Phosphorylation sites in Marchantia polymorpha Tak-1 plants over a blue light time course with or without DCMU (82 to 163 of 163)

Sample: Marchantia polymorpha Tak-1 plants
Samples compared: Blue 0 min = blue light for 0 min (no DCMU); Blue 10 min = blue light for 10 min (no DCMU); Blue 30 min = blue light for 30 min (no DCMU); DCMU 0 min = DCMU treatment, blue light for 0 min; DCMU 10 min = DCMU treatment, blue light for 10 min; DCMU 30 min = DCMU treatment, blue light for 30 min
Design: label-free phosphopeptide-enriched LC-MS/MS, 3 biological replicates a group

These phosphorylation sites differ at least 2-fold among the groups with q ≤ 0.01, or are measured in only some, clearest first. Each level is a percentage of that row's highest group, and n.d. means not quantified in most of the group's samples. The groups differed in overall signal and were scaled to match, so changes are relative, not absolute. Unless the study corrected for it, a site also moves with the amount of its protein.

gene_or_accession	residue	description	Blue 0 min	Blue 10 min	Blue 30 min	DCMU 0 min	DCMU 10 min	DCMU 30 min
Mapoly0136s0015.1[PF00651]BTB/POZdomain	S206	Mapoly0136s0015.1	23	100	51	n.d.	40	30
Mapoly0946s0001.1[K07976]Rabfamily	S181	Mapoly0946s0001.1	30	28	27	52	100	96
Mapoly0007s0187.1[KOG1603]Copperchaperon	S74	Mapoly0007s0187.1	n.d.	100	41	n.d.	31	24
Mapoly0113s0056.1[K13506]glycerol-3-phos	S30	Mapoly0113s0056.1	83	58	28	100	72	74
Mapoly0083s0050.1[PTHR31257]FAMILYNOTNAM	S2	Mapoly0083s0050.1	63	67	100	39	22	32
Mapoly0080s0002.1[3.6.3.6]Proton-exporti	S893	Mapoly0080s0002.1 [3.6.3.6] Proton-exporting ATPase.	84	100	99	52	29	28
Mapoly0081s0068.1	S3310		30	30	25	46	100	82
Mapoly0006s0008.1[KOG1187]Serine/threoni	S622	Mapoly0006s0008.1	96	100	71	58	28	n.d.
Mapoly0004s0284.1[PTHR12290:SF2]PHOSPHOP	S343	Mapoly0004s0284.1	100	91	74	32	n.d.	n.d.
Mapoly0081s0068.1	S1625		25	25	35	61	100	64
Mapoly0031s0102.1[KOG0144]RNA-bindingpro	S758	Mapoly0031s0102.1	43	81	100	35	29	51
Mapoly0085s0094.1[PTHR31637]FAMILYNOTNAM	S77	Mapoly0085s0094.1	62	100	83	43	30	30
Mapoly0051s0008.1[GO:0003723]RNAbinding	S304	Mapoly0051s0008.1	86	65	26	100	77	71
Mapoly0031s0160.1[GO:0003723]RNAbinding	S171	Mapoly0031s0160.1	31	26	32	44	71	100
Mapoly0085s0031.1[KOG0431]Auxilin-likepr	S301	Mapoly0085s0031.1	100	76	42	36	26	29
Mapoly0057s0099.1[KOG4817]Unnamedprotein	S1843	Mapoly0057s0099.1	79	100	68	n.d.	26	n.d.
Mapoly0081s0068.1	T162		100	100	80	36	32	33
Mapoly0081s0068.1	T8966		26	n.d.	27	100	85	69
Mapoly0060s0082.1[PTHR23213]FORMIN-RELAT	S2431	Mapoly0060s0082.1	40	28	42	65	67	100
Mapoly0032s0130.1[3.1.4.11]Phosphoinosit	S309	Mapoly0032s0130.1 [3.1.4.11] Phosphoinositide phospholipase C.	30	82	n.d.	32	91	100
Mapoly0035s0137.1[GO:0005643]nuclearpore	S1458	Mapoly0035s0137.1	39	42	n.d.	96	100	n.d.
Mapoly0015s0202.1[PF00018]SH3domain	S545	Mapoly0015s0202.1	100	90	50	44	30	47
Mapoly0165s0010.1[GO:0005524]ATPbinding	S973	Mapoly0165s0010.1	88	100	89	68	32	32
Mapoly0001s0121.1[PF00641]Zn-fingerinRan	S217	Mapoly0001s0121.1	42	36	44	100	76	99
Mapoly0014s0105.1	S74		n.d.	n.d.	30	n.d.	93	100
Mapoly0190s0014.1[PTHR31008]COP1-INTERAC	S1321	Mapoly0190s0014.1	75	100	91	40	32	n.d.
Mapoly0025s0064.1[KOG1187]Serine/threoni	S767	Mapoly0025s0064.1	69	52	36	100	90	86
Mapoly0086s0023.1[GO:0000287]magnesiumio	S848	Mapoly0086s0023.1	n.d.	100	53	n.d.	49	35
Mapoly0123s0018.1[PF07714]Proteintyrosin	S220	Mapoly0123s0018.1	75	22	n.d.	100	76	76
Mapoly0168s0012.1	Y266		n.d.	n.d.	100	n.d.	18	n.d.
Mapoly0081s0068.1	S253		40	33	49	62	100	64
Mapoly0081s0068.1	S3309		25	34	28	n.d.	100	n.d.
Mapoly0199s0021.1[K08509]synaptosomal-as	S77	Mapoly0199s0021.1	34	60	61	55	100	93
Mapoly0160s0011.1[KOG0978]E3ubiquitinlig	S1024	Mapoly0160s0011.1	40	37	44	81	100	89
Mapoly0042s0048.1[GO:0016020]membrane	S21	Mapoly0042s0048.1	100	97	87	74	38	37
Mapoly0133s0008.1[KOG0610]Putativeserine	T476	Mapoly0133s0008.1	n.d.	n.d.	21	n.d.	100	66
Mapoly0023s0130.1[GO:0003723]RNAbinding	S575	Mapoly0023s0130.1	18	n.d.	n.d.	n.d.	48	100
Mapoly0011s0080.1[KOG2315]Predictedtrans	S420	Mapoly0011s0080.1	32	n.d.	37	77	84	100
Mapoly0066s0082.1	S536		37	39	40	59	91	100
Mapoly0869s0001.1[KOG1187]Serine/threoni	S718	Mapoly0869s0001.1	34	55	65	81	100	82
Mapoly0089s0009.1[GO:0005524]ATPbinding	S534	Mapoly0089s0009.1	95	100	93	51	38	34
Mapoly0065s0050.1[KOG0998]Synapticvesicl	S810	Mapoly0065s0050.1	100	84	95	45	40	48
Mapoly0040s0106.1	S143		n.d.	100	56	n.d.	34	36
Mapoly0025s0092.1[PF10358]N-terminalC2in	S836	Mapoly0025s0092.1	100	38	48	77	54	n.d.
Mapoly0036s0030.1[2.6.1.2]Alaninetransam	S31	Mapoly0036s0030.1 [2.6.1.2] Alanine transaminase.	49	47	41	95	79	100
Mapoly0045s0012.1[PTHR23324]SEC14RELATED	S429	Mapoly0045s0012.1	40	38	38	88	100	83
Mapoly0023s0068.1[PTHR10588]FAMILYNOTNAM	S442	Mapoly0023s0068.1	78	87	100	72	44	39
Mapoly0081s0068.1	S3990		34	n.d.	36	72	98	100
Mapoly0123s0018.1[PF07714]Proteintyrosin	T222	Mapoly0123s0018.1	61	24	n.d.	91	100	76
Mapoly0096s0068.1[PF04535]Domainofunknow	S174	Mapoly0096s0068.1	100	93	67	40	42	51
Mapoly0014s0164.1[PF13898]Domainofunknow	S77	Mapoly0014s0164.1	44	42	47	77	100	93
Mapoly0133s0008.1[KOG0610]Putativeserine	S487	Mapoly0133s0008.1	83	47	86	100	n.d.	n.d.
Mapoly0007s0160.1[KOG1187]Serine/threoni	S574	Mapoly0007s0160.1	n.d.	100	51	47	n.d.	n.d.
Mapoly0050s0045.1[3.6.3.6]Proton-exporti	T881	Mapoly0050s0045.1 [3.6.3.6] Proton-exporting ATPase.	39	100	n.d.	n.d.	n.d.	n.d.
Mapoly0116s0039.1[KOG0698]Serine/threoni	S89	Mapoly0116s0039.1	100	38	45	70	n.d.	48
Mapoly0104s0010.1[PTHR17204:SF5]PRE-MRNA	S33	Mapoly0104s0010.1	n.d.	n.d.	41	n.d.	100	87
Mapoly0086s0025.1[3.1.3.5]5'-nucleotidas	S71	Mapoly0086s0025.1 [3.1.3.5] 5'-nucleotidase.	39	83	92	n.d.	100	n.d.
Mapoly0023s0068.1[PTHR10588]FAMILYNOTNAM	S372	Mapoly0023s0068.1	n.d.	n.d.	100	44	33	32
Mapoly0081s0068.1	S119		34	82	33	100	n.d.	n.d.
Mapoly0022s0097.1[PF00635]MSP(Majorsperm	S139	Mapoly0022s0097.1	n.d.	62	47	100	n.d.	95
Mapoly0007s0273.1[PTHR30239:SF0]ACETOLAC	S259	Mapoly0007s0273.1	n.d.	n.d.	n.d.	43	98	100
Mapoly0133s0008.1[KOG0610]Putativeserine	S478	Mapoly0133s0008.1	n.d.	46	35	n.d.	100	45
Mapoly0081s0068.1	S1398		51	40	n.d.	100	68	66
Mapoly0077s0049.1	S1149		n.d.	n.d.	46	35	100	87
Mapoly0001s0565.1[PTHR31949]FAMILYNOTNAM	S1967	Mapoly0001s0565.1	100	70	n.d.	n.d.	n.d.	n.d.
Mapoly0056s0015.1[PTHR13353:SF7]SUBFAMIL	S54	Mapoly0056s0015.1	100	78	n.d.	n.d.	43	57
Mapoly0136s0015.1[PF00651]BTB/POZdomain	S532	Mapoly0136s0015.1	n.d.	100	75	n.d.	60	51
Mapoly0152s0031.1	T219		n.d.	100	68	n.d.	n.d.	n.d.
Mapoly0133s0008.1[KOG0610]Putativeserine	S566	Mapoly0133s0008.1	n.d.	74	100	n.d.	n.d.	n.d.
Mapoly0003s0056.1[PF02358]Trehalose-phos	T14	Mapoly0003s0056.1	n.d.	100	75	n.d.	n.d.	n.d.
Mapoly0114s0014.1[GO:0006950]responsetos	S6	Mapoly0114s0014.1	55	75	n.d.	100	n.d.	n.d.
Mapoly0001s0328.1	S216		n.d.	69	100	n.d.	77	93
Mapoly0133s0008.1[KOG0610]Putativeserine	S475	Mapoly0133s0008.1	n.d.	72	60	n.d.	69	100
Mapoly0100s0039.1[GO:0019901]proteinkina	T253	Mapoly0100s0039.1	n.d.	92	67	n.d.	n.d.	100
Mapoly0014s0091.1[K00852]ribokinase[EC:2	T349	Mapoly0014s0091.1	n.d.	n.d.	74	100	n.d.	92
Mapoly0092s0046.1[PTHR16023:SF0]SUBFAMIL	S10	Mapoly0092s0046.1	84	n.d.	n.d.	85	79	100
Mapoly0056s0016.1[PTHR11359]AMPDEAMINASE	S106	Mapoly0056s0016.1	88	77	89	n.d.	n.d.	100
Mapoly0022s0041.1[GO:0003723]RNAbinding	S565	Mapoly0022s0041.1	n.d.	86	78	100	n.d.	n.d.
Mapoly0013s0041.1[GO:0005524]ATPbinding	T15	Mapoly0013s0041.1	84	94	100	86	n.d.	91
Mapoly0013s0041.1[GO:0005524]ATPbinding	S9	Mapoly0013s0041.1	84	91	100	86	n.d.	91
Mapoly0023s0068.1[PTHR10588]FAMILYNOTNAM	S374	Mapoly0023s0068.1	91	100	n.d.	n.d.	n.d.	n.d.
Mapoly0156s0011.1[PTHR24067]UBIQUITIN-CO	S530	Mapoly0156s0011.1	n.d.	n.d.	n.d.	n.d.	100	n.d.